## Uropathogenic Escherichia coli CFT073 proteome across fur and ryhB deletions with and without oxygen (rows 1–390 of 780)

Uropathogenic E. coli strain CFT073 and mutants lacking the iron regulator Fur, the small RNA RyhB, or both were grown in MOPS glucose minimal medium containing ample iron, either anaerobically or aerobically. Fur represses iron-acquisition genes when iron is available and also represses ryhB. RyhB base-pairs with mRNAs of non-essential iron-containing proteins and lowers their levels, an iron-sparing response. CFT073 carries pathogenicity islands that encode extra iron systems, such as heme uptake (chu) and aerobactin (iuc/iut), that the K-12 lab strain lacks.

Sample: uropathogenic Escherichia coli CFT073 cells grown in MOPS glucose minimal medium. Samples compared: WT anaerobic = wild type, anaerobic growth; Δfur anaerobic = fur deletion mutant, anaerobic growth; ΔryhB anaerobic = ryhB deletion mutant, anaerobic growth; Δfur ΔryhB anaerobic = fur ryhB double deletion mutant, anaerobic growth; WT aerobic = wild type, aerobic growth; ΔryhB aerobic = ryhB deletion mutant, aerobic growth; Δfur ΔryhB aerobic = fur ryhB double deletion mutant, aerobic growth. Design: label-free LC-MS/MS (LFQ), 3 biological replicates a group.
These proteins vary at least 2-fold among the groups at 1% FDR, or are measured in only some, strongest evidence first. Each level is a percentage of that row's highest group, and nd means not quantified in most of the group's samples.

Gene name	Protein id	WT anaerobic	Δfur anaerobic	ΔryhB anaerobic	Δfur ΔryhB anaerobic	WT aerobic	ΔryhB aerobic	Δfur ΔryhB aerobic
iroB	A0A0H2V630	<1	100	<1	57	1	<1	24
citE	P0A9I2	48	91	39	100	<1	<1	<1
fur	P0A9B0	86	<1	84	<1	89	100	<1
chuW	A0A0H2VEG2	<1	87	<1	100	<1	<1	47
mchC	A0A0H2V641	<1	84	<1	100	<1	<1	1
iucB	A0A0H2VAU3	<1	88	<1	85	4	3	100
chuY	A0A0H2VDD2	<1	40	<1	100	<1	<1	80
entE	A0A0H2V534	<1	56	<1	71	4	3	100
cusF	Q8CWA3	86	100	72	62	2	1	<1
nrdE	A0A0H2VCA4	<1	19	<1	17	8	7	100
chuT	A0A0H2VC27	<1	79	<1	100	<1	<1	62
entH	P0A8Y9	<1	49	nd	68	2	2	100
chuA	A0A0H2VC22	<1	100	<1	53	2	<1	94
chuS	A0A0H2VBP2	2	32	<1	75	6	11	100
iutA	A0A0H2VAM3	<1	100	<1	38	3	2	63
hmuV	Q8FCJ1	<1	57	<1	100	<1	<1	55
entB	A0A0H2V551	<1	69	<1	80	5	4	100
c2423	A0A0H2VAM9	<1	100	<1	80	<1	<1	77
entF	A0A0H2V5R2	<1	95	<1	86	6	4	100
ynfF	A0A0H2V7P8	100	<1	80	87	<1	<1	<1
chuX	A0A0H2VBT7	<1	48	<1	100	2	4	71
cusA	Q8FK36	73	100	58	59	3	3	<1
c5174	A0A0H2VDP0	<1	100	<1	82	7	4	88
zraP	Q8CVI9	91	100	62	<1	<1	<1	<1
aegA	P37127	95	34	84	100	<1	2	<1
entA	P15047	<1	60	<1	84	5	4	100
yncE	P76116	<1	100	<1	7	10	2	10
pqqL	A0A0H2V7F0	<1	100	<1	45	4	3	35
fepA	P05825	<1	100	<1	48	<1	<1	84
efeB	Q8CW71	1	17	<1	15	25	21	100
fepC	P23878	nd	98	<1	100	8	6	94
iucA	A0A0H2VD46	<1	84	<1	100	4	4	85
c3610	A0A0H2VAS9	<1	100	<1	78	4	3	97
efeO	Q8FJ35	3	57	3	43	29	26	100
nrdG	P0A9N8	63	82	61	100	1	3	<1
nirD	P0A9I8	70	44	100	97	<1	<1	<1
iroD	A0A0H2V660	1	100	<1	96	3	2	51
c1220	A0A0H2V636	1	80	1	87	4	2	100
ydfZ	P64464	86	100	83	74	2	2	2
c3774	A0A0H2VB19	<1	42	<1	19	4	9	100
ynfG	P0AAJ2	90	7	75	100	<1	<1	<1
nikE	Q8FCM9	41	24	65	100	<1	<1	<1
iroC	A0A0H2V707	2	97	2	100	4	5	75
iucC	A0A0H2VAK1	<1	100	<1	91	1	2	99
feoB	P33650	5	71	5	100	3	3	6
fiu	P75780	<1	<1	<1	<1	<1	<1	100
yddB	A0A0H2V8M0	<1	100	<1	7	<1	<1	5
iroE	A0A0H2V871	<1	49	<1	90	5	5	100
sdhB	P07014	18	4	20	20	78	100	84
cspB	A0A0H2V9S9	100	1	69	24	2	1	<1
cusB	Q8CWA2	62	100	39	55	3	2	<1
nirB	A0A0H2VBR9	64	48	100	71	<1	3	<1
nrdD	P28903	93	89	89	100	5	6	3
iucD	A0A0H2VC61	<1	100	<1	31	4	1	40
sodA	P00448	3	13	2	7	39	34	100
trhO	Q8FIR7	<1	<1	15	<1	100	64	73
ynfE	A0A0H2V7F7	56	20	77	100	<1	<1	<1
iscR	P0AGK9	6	3	2	2	66	73	100
bioD2	P0A6E9	96	82	100	95	2	4	3
c2158	A0A0H2V7T0	100	33	55	35	2	2	2
dmsA	P18775	97	<1	91	100	<1	<1	<1
cspI	P0A987	100	3	60	16	1	1	<1
cyoB	P0ABI9	3	2	<1	1	30	26	100
c3770	A0A0H2VCI7	1	23	2	15	12	10	100
sitB	A0A0H2V715	<1	34	<1	27	18	11	100
sdhA	P0AC42	21	6	24	25	86	100	88
sitA	A0A0H2V931	1	64	5	30	57	43	100
yddA	P31826	<1	100	<1	43	2	2	27
yebE	A0A0H2V862	81	100	88	36	3	3	3
glnK	P0AC56	34	100	19	83	2	3	5
yojI	P33941	6	85	4	75	56	57	100
ybiX	P75779	3	7	3	6	3	3	100
iscS	P0A6B8	19	6	19	18	77	77	100
gpmA	P62708	10	100	12	100	24	23	68
narG	P09152	71	37	100	83	5	5	4
feoC	Q8FCT6	4	41	<1	100	1	1	1
citD	P69330	15	100	7	55	<1	<1	nd
hybA	A0A0H2VCD8	100	4	80	92	<1	<1	nd
iscU	P0ACD5	21	8	20	21	67	81	100
yjjI	A0A0H2VFH7	100	94	98	92	<1	3	2
hypD	P24192	100	26	81	58	3	4	2
ubiU	P45527	52	78	93	100	<1	<1	nd
c2469	A0A0H2VAT2	16	100	22	100	<1	1	2
fumB	A0A0H2VDK4	94	22	77	100	3	3	2
c2463	A0A0H2V8M3	22	100	14	70	2	<1	2
adhE	P0A9Q7	87	87	92	100	14	13	15
ndk	P0A763	11	7	12	10	91	100	82
exbB	P0ABU7	6	100	4	31	24	21	88
dmsB	P18776	100	11	94	93	3	2	<1
exbD	P0ABV3	2	100	3	62	26	17	91
ilvB	P08142	21	7	23	27	92	100	95
pepE	Q8FB55	100	72	97	86	10	13	9
hybO	P69742	100	4	90	85	3	3	<1
narH	A0A0H2V6X0	72	34	100	87	6	5	4
acnB	P36683	17	10	19	24	87	100	99
hyaB	P0ACD8	68	46	72	100	1	5	1
cspG	P0A979	100	2	78	32	3	3	2
fdhF	A0A0H2VD45	100	69	55	42	2	2	8
fhuC	P07821	2	95	4	100	22	17	81
mchD	A0A0H2V6Z0	<1	43	nd	100	3	<1	4
tabA	P0AF96	100	53	65	61	5	3	2
yjiM	P39384	99	22	100	97	2	<1	<1
ydjY	P76220	100	70	90	88	9	9	10
sufB	P77522	8	12	9	21	15	19	100
c2457	A0A0H2V8D7	13	100	15	54	1	1	3
dcuB	P0ABP0	100	93	46	52	3	3	nd
c2399	A0A0H2V9M3	79	90	86	100	5	8	6
ilvN	P0ADF9	23	9	32	31	98	97	100
dinI	P0ABR2	12	5	15	17	29	29	100
dps	P0ABT2	100	27	82	21	48	57	8
fumC	Q8FHA7	10	10	15	14	38	38	100
hybC	P0ACE0	100	30	77	97	14	17	12
ynjE	P78067	100	51	85	64	11	9	9
yhdZ	A0A0H2VBN0	20	23	16	100	2	1	3
c1843	A0A0H2V8E1	41	100	2	10	5	2	13
dppF	A0A0H2VEJ7	95	14	100	98	64	73	62
dppD	A0A0H2VBW7	100	16	97	93	67	77	72
sufD	P77689	10	15	10	25	16	20	100
mgtA	P0ABB8	60	100	54	24	4	2	12
ycdI	A0A0H2V790	2	nd	3	nd	81	100	92
cybC	Q8CVG7	36	10	48	43	66	100	81
yqhD	A0A0H2VB27	79	100	85	82	16	15	15
sufC	P77499	11	20	14	30	18	19	100
sucD	P0AGF0	18	18	19	26	94	100	94
tonB	P02929	4	100	3	85	21	13	88
c0435	A0A0H2V4P1	15	11	15	13	96	100	86
cusR	P0ACZ9	68	100	63	62	12	10	9
feoA	P0AEL4	5	74	5	100	1	1	2
icd	P08200	22	23	23	22	100	100	99
ynhD	A0A0H2V7V5	7	21	6	33	9	20	100
nrdF	P37146	<1	21	3	36	7	7	100
sucC	P0A837	18	20	18	26	88	100	97
hydN	P0AAK5	100	5	22	16	nd	2	2
fumA	P0AC34	26	7	20	26	74	100	83
nuoG	P33602	69	19	73	68	91	100	97
ydbK	A0A0H2V771	30	15	34	34	33	40	100
yjgK	A0A0H2VDN4	100	62	41	48	7	8	4
bioB	Q8FJQ3	43	18	39	31	99	100	96
hypB	P0AAN4	100	17	77	90	8	10	8
dppB	P0AEF9	100	8	72	75	80	77	73
yecH	P46887	85	41	100	68	nd	nd	4
sodB	P0AGD4	34	3	30	59	62	91	100
crl	Q8FKM4	16	14	14	15	100	95	92
fepB	P0AEL7	4	66	4	100	11	7	62
pflB	P09373	81	90	90	100	22	24	24
hscA	Q8FF44	40	18	40	40	83	86	100
frdA	A0A0H2VDV7	87	26	90	100	18	23	19
moaA	P65382	4	1	1	2	15	15	100
sufS	P77444	14	29	16	32	23	23	100
c1572	A0A0H2V6W1	99	78	29	100	1	10	6
lysA	A0A0H2VA67	17	18	15	14	46	37	100
c2458	A0A0H2V8L8	28	100	30	52	8	7	10
ppsA	A0A0H2V902	22	24	27	23	90	100	85
c2470	A0A0H2V8I0	23	80	22	100	2	3	6
sucA	P0AFG4	22	21	23	26	97	100	94
hypE	P24193	100	53	87	79	18	17	17
tcyP	P77529	100	27	95	20	95	96	27
nuoF	A0A0H2V918	68	22	69	66	93	100	97
cusS	Q8FK37	70	100	59	54	12	12	9
fhuA	P06971	5	100	nd	39	4	3	20
tgt	P0A848	24	21	26	24	96	100	70
c3771	A0A0H2VAX9	3	42	3	19	13	8	100
nuoC	P33599	66	21	70	72	91	94	100
napA	Q8CVW4	78	43	100	95	15	26	10
gatA	P69828	4	1	1	nd	100	24	12
c2461	A0A0H2V9S6	11	72	15	100	6	3	5
nrdH	P0AC66	nd	4	3	6	8	3	100
c2460	A0A0H2V8G9	21	100	25	83	4	5	7
hydG	A0A0H2VD06	63	100	38	10	4	7	4
frdB	P0AC48	93	36	92	100	21	22	19
gcd	A0A0H2V459	21	35	23	24	82	76	100
fepE	P26266	5	37	10	69	12	9	100
pepT	P29745	89	100	86	88	25	23	28
manZ	P69805	100	49	9	8	55	37	33
metH	A0A0H2VCW7	40	22	41	29	95	100	92
yiaI	A0A0H2VBZ3	57	47	61	100	3	nd	nd
betB	Q8FKI8	16	23	23	18	87	88	100
lipA	P60717	32	20	34	35	66	68	100
ccp	P37197	38	23	33	100	5	3	7
yqjI	P64588	33	30	46	100	14	13	21
folE	P0A6T6	21	24	25	27	96	95	100
yceI	Q8CW58	18	21	11	13	100	75	94
hmp	Q8FF30	26	13	29	24	100	70	45
thiC	Q8FB77	27	25	25	23	85	82	100
nuoE	P0AFD2	64	20	64	66	98	98	100
folX	P0AC20	20	21	20	23	100	97	87
lrhA	A0A0H2V9A1	61	100	58	31	15	15	12
yggX	Q8FE19	66	69	12	11	78	58	100
nfo	Q8FFU0	30	58	8	13	79	78	100
ybiJ	P0AAX4	11	nd	6	11	100	89	48
ydjN	A0A0H2VA16	82	24	100	18	84	79	22
nrfA	Q8CVI1	53	11	60	100	13	2	6
iscA	P0AAC9	40	17	35	33	93	97	100
thiF	P30138	24	24	20	21	68	73	100
ybdZ	P18393	2	100	nd	56	nd	nd	67
htrA	A0A0H2V4U0	77	100	85	47	12	13	15
pfkA	Q8FBD0	97	100	97	94	26	27	27
ycbJ	P0AB03	60	100	88	80	7	9	nd
lpdA	P0A9P1	31	33	34	32	95	99	100
pgk	P0A7A0	78	85	89	100	31	34	29
ydiJ	P77748	95	27	89	100	78	89	90
spy	A0A0H2V7R8	57	100	59	94	11	12	47
hycE	P16431	100	24	65	42	10	9	10
ynhC	A0A0H2V7L8	5	10	7	26	3	14	100
sucB	P0AFG6	28	28	28	32	91	100	89
yeiQ	A0A0H2V932	6	6	3	3	72	100	31
nuoB	P0AFC8	66	21	68	69	100	100	94
hybE	P0AAN2	100	24	43	33	7	nd	6
cyoA	P0ABJ2	10	7	10	5	19	21	100
c2468	A0A0H2V8M8	36	100	37	93	5	8	10
c2464	A0A0H2VAS8	21	100	28	75	7	7	7
nikA	A0A0H2VBZ7	100	63	74	96	2	7	6
pitA	P0AFJ8	93	29	61	17	98	100	66
sthA	Q8FB93	23	28	29	27	93	95	100
argI	Q8FAD6	62	100	65	74	29	29	29
pykA	P21599	93	85	100	93	35	38	35
thiE	Q8FB78	32	28	25	27	73	76	100
ubiT	P64600	95	85	86	100	32	37	23
bioC	P12999	17	16	23	16	100	83	81
ygiQ	Q8FDK9	86	16	100	77	49	62	45
frdC	P0A8Q1	86	40	14	100	2	5	5
fruA	P20966	74	78	81	100	31	33	29
rsxC	P77611	38	25	40	39	100	96	91
yqjH	Q46871	10	62	9	100	19	21	79
thiG	Q8FB81	29	34	31	30	91	79	100
narY	P19318	100	14	57	41	65	37	24
mdtA	Q8CVX8	23	72	23	100	23	21	87
c2393	A0A0H2V8B2	65	44	56	100	16	15	19
yobA	P0AA58	23	16	23	32	100	100	89
c2459	A0A0H2VAR6	14	100	11	65	5	9	10
yigI	P0ADP3	12	11	12	11	96	100	92
c1761	A0A0H2V9C8	6	30	6	100	7	9	43
fruK	P0AEX0	71	79	80	100	28	33	27
hlyA	A0A0H2VC10	10	9	19	23	100	54	52
fbaB	P0A992	77	100	12	11	36	8	15
nuoI	P0AFD7	63	21	69	70	97	100	95
rcnR	P64531	42	56	36	100	17	13	26
rimO	Q8FJK5	46	31	51	46	100	96	86
recN	A0A0H2VB60	nd	4	3	2	8	8	100
narZ	A0A0H2V8K3	100	9	52	48	67	33	24
mdtB	Q8FG04	22	63	21	100	22	25	67
sufE	Q8FH55	4	18	3	8	19	19	100
fhuF	A0A0H2VGI9	nd	100	nd	36	9	5	73
aceF	P06959	38	52	35	34	100	95	98
hybD	P37182	100	31	61	57	7	9	8
miaB	P0AEI2	74	30	75	70	90	100	92
fdx	A0A0H2V9F9	43	16	47	48	71	86	100
c0933	A0A0H2V5L5	76	17	84	56	89	100	67
yeaD	A0A0H2V969	89	91	85	100	30	33	32
eno	P0A6Q0	98	93	100	94	42	42	39
c2155	A0A0H2VA31	100	74	100	95	31	33	31
baeS	A0A0H2VA69	26	91	29	100	24	20	59
leuB	Q8FL76	56	30	57	52	91	99	100
yggG	A0A0H2VAE8	19	31	21	58	74	75	100
yegD	P36928	34	26	43	36	96	100	88
oppF	A0A0H2V854	89	28	100	69	40	44	28
ndh	P00393	33	38	38	41	100	93	98
phoH	P0A9K1	28	9	21	nd	83	51	100
mdtE	P37636	36	100	33	57	34	24	42
nanA2	Q8FDU7	66	13	100	40	14	22	11
aceE	P0AFG8	37	50	38	37	98	97	100
glk	Q8FFD4	86	63	100	100	34	33	32
hycG	A0A0H2V9Z7	100	3	18	13	nd	8	nd
gatZ	P0C8J8	12	48	11	4	100	10	3
pgtC	A0A0H2VDQ6	39	100	nd	25	2	7	6
frmA	P25437	83	100	78	94	35	36	36
sdhD	P0AC45	10	5	26	13	90	64	100
c2400	A0A0H2V895	23	67	63	100	7	2	70
c2419	A0A0H2V8D1	3	100	nd	31	3	nd	13
ykgG	A0A0H2V6M5	23	14	26	100	16	17	13
ansB	P00805	76	50	87	100	16	33	17
thiH	A0A0H2VD98	31	23	30	23	84	77	100
c1536	A0A0H2V6T0	29	72	38	85	14	20	100
yeaG	P0ACY4	41	100	41	75	34	27	44
ppiA	P0AFL4	81	68	16	14	100	87	74
mdtF	P37637	38	100	22	49	33	16	33
argA	P0A6C6	69	100	68	92	38	38	40
yggB	A0A0H2VAJ4	67	77	25	14	70	54	100
glpE	P0A6V6	13	24	11	9	100	82	94
csgD	P52106	27	100	7	40	9	6	4
ynjD	A0A0H2V938	95	74	100	77	14	20	21
mdh	P61890	34	36	34	46	91	100	93
ftnA	P0A999	100	32	39	25	20	30	25
clpB	P63286	67	100	66	83	47	38	47
yejG	P0AD22	11	11	11	7	100	98	90
yeaH	P76235	35	100	33	67	28	20	36
yidQ	P0ADM4	9	10	26	100	10	7	7
trxC	P0AGG5	30	19	35	27	81	88	100
pta	A0A0H2V9A8	99	96	98	100	43	41	50
nadA	Q8FJS7	85	100	74	93	37	38	52
mepS	P0AFV5	9	11	11	5	100	62	34
ydiE	P0ACX9	nd	14	nd	41	4	5	100
cho	P59439	25	16	20	21	35	33	100
lldD	Q8FCB1	23	17	15	25	97	100	67
glgP	A0A0H2VE86	61	100	66	74	38	38	47
c1273	A0A0H2V731	29	81	26	100	32	18	67
aceB	P08997	31	21	14	100	44	20	65
glnQ	A0A0H2V661	100	78	80	74	41	38	35
yfeX	P76536	100	80	97	90	41	46	39
ubiV	P45475	94	100	84	100	14	20	9
dinD	A0A0H2VDN2	17	8	11	20	16	8	100
edd	P0ADF6	96	68	100	83	32	31	31
cspA	P0A9Y0	100	10	64	32	18	15	18
yfiA	P0AD50	77	56	100	55	19	26	19
msrB	P0A747	24	18	27	24	87	80	100
pyrB	P0A787	100	75	100	78	50	43	34
nuoA	P0AFC4	49	21	57	63	96	88	100
hypF	A0A0H2VBG4	91	100	69	73	17	19	28
c5424	A0A0H2VDS2	52	22	100	30	100	62	20
sdhC	P69054	10	12	10	9	100	78	62
ydeH	A0A0H2V7I0	81	78	100	17	4	5	5
oppD	A0A0H2V700	92	27	100	70	48	45	29
ybaR	A0A0H2V5K6	74	100	32	33	9	10	10
yjiL	P39383	100	29	90	46	nd	5	nd
fis	P0A6R4	60	28	44	33	99	100	62
garD	P39829	97	100	82	100	14	11	19
mdtC	Q8FG03	10	55	15	99	14	16	100
yfaZ	A0A0H2V943	72	15	42	19	100	82	40
bfr	P0ABD4	28	20	29	82	47	55	100
c3736	A0A0H2VAT6	34	100	27	32	16	12	24
pepB	P37095	76	36	71	66	90	94	100
dpiA	P0AEF5	48	100	59	82	14	18	15
leuD	Q8FL79	58	35	60	62	85	98	100
dosC	P0AA89	29	nd	8	nd	nd	9	100
yebG	P0ACZ0	38	26	40	46	36	36	100
fba	A0A0H2VCS8	82	98	88	100	44	41	39
rsd	Q8FB76	32	34	23	29	96	90	100
metE	P25665	49	39	47	53	88	92	100
modF	P31060	37	43	39	44	95	93	100
frmB	P51025	79	82	72	100	28	31	31
thrP	P27837	33	23	23	20	74	100	69
erpA	P0ACC4	48	29	54	54	93	100	100
ssuD	Q8FJ93	90	36	100	74	15	19	14
yqfB	Q8FE69	100	75	9	9	46	30	11
yhdH	A0A0H2VBC0	91	91	100	91	43	45	43
tbpA	A0A0H2V3Z4	36	37	30	35	100	87	85
ackA	P0A6A4	100	87	95	98	41	41	49
cysI	P17846	90	37	93	69	94	100	88
phoA	A0A0H2V6T6	38	30	31	20	95	100	88
ydcJ	P76097	27	20	100	40	3	42	7
grxD	P0AC70	65	31	74	73	89	100	83
gapA	P0A9B3	91	87	97	100	44	45	45
gltA	P0ABH8	41	47	42	50	90	95	100
c0946	A0A0H2V7P6	43	9	47	100	84	54	27
acrD	P24177	23	42	26	100	13	9	68
cspD	P0A969	74	69	69	100	35	37	40
ccmF	P33927	83	42	100	81	28	44	23
iraP	Q8FKE1	34	66	35	41	100	96	82
moaD	P30748	57	6	45	nd	58	54	100
fruB	P69811	73	78	82	100	28	19	18
pflA	P0A9N5	85	39	90	100	49	54	49
ygcY	A0A0H2VCH3	60	100	59	19	15	16	18
napC	P0ABL6	67	25	87	100	30	25	10
nrdA	P00452	36	44	44	46	100	96	90
oppA	P23843	100	35	90	70	43	46	27
yebF	Q8CVZ5	36	45	41	45	78	82	100
fbp	P0A994	48	40	47	50	94	100	90
prpE	A0A0H2V6R6	29	100	32	31	3	22	13
moaC	P0A739	31	34	36	38	45	38	100
yhbS	P63418	90	100	86	94	41	46	45
gadC	Q8FHG6	48	100	30	58	36	24	38
nmpC	A0A0H2V8X7	36	6	54	26	100	96	43
speD	Q8FL39	43	34	40	35	90	100	68
gadB	Q8FHG5	56	100	52	72	45	33	48
gltB	P09831	97	51	100	68	65	69	45
c2455	A0A0H2V8G4	22	100	33	72	7	18	16
c1204	A0A0H2V6W0	80	100	24	28	29	31	26
copA	Q59385	76	100	71	46	28	22	23
speE	P66833	51	43	49	43	96	100	80
tmaR	P0A8M7	94	99	100	96	44	42	43
zntA	A0A0H2VBZ2	24	89	25	100	27	25	49
ptsI	P08839	94	95	96	100	50	48	47
menI	P77781	82	33	100	96	80	81	84
pykF	A0A0H2V7N8	99	84	100	89	50	50	47
zapE	P64612	nd	6	nd	nd	nd	nd	100
adhP	A0A0H2V7E3	15	55	28	43	49	49	100
oppC	A0A0H2V993	100	27	94	65	48	54	34
cbl	A0A0H2V8C7	59	36	65	42	88	100	71
cysN	P23845	66	50	60	41	95	100	86
leuC	P0A6A7	59	44	65	64	88	100	97
c3655	A0A0H2VAW5	47	58	100	43	39	81	38
btuB	Q8CVJ0	100	60	34	32	93	89	75
glaH	P76621	23	9	24	13	56	49	100
sdaA	P16095	83	100	67	32	20	16	20
metR	A0A0H2VCX2	97	47	87	32	100	87	82
kgtP	P0AEX3	nd	nd	nd	8	72	100	34
maa	P77791	57	19	60	57	92	100	70
gpmI	P37689	100	49	87	83	24	23	23
hcxA	P45579	58	36	62	41	98	96	100
panB	P31057	98	83	100	73	45	44	33

Enterobactin synthesis and transport proteins, the island-encoded heme uptake system (ChuA, ChuS, ChuT and relatives), aerobactin synthesis (IucB) and its receptor IutA are near zero in every group that still has Fur and rise sharply in all fur-deleted groups, while Fur itself is at the floor in those groups. The copper efflux proteins CusA and CusF are high only under anaerobic growth. The anaerobic DMSO reductase-like subunit YnfF falls to the floor in the anaerobic fur mutant but recovers when ryhB is also deleted, as expected for a RyhB target.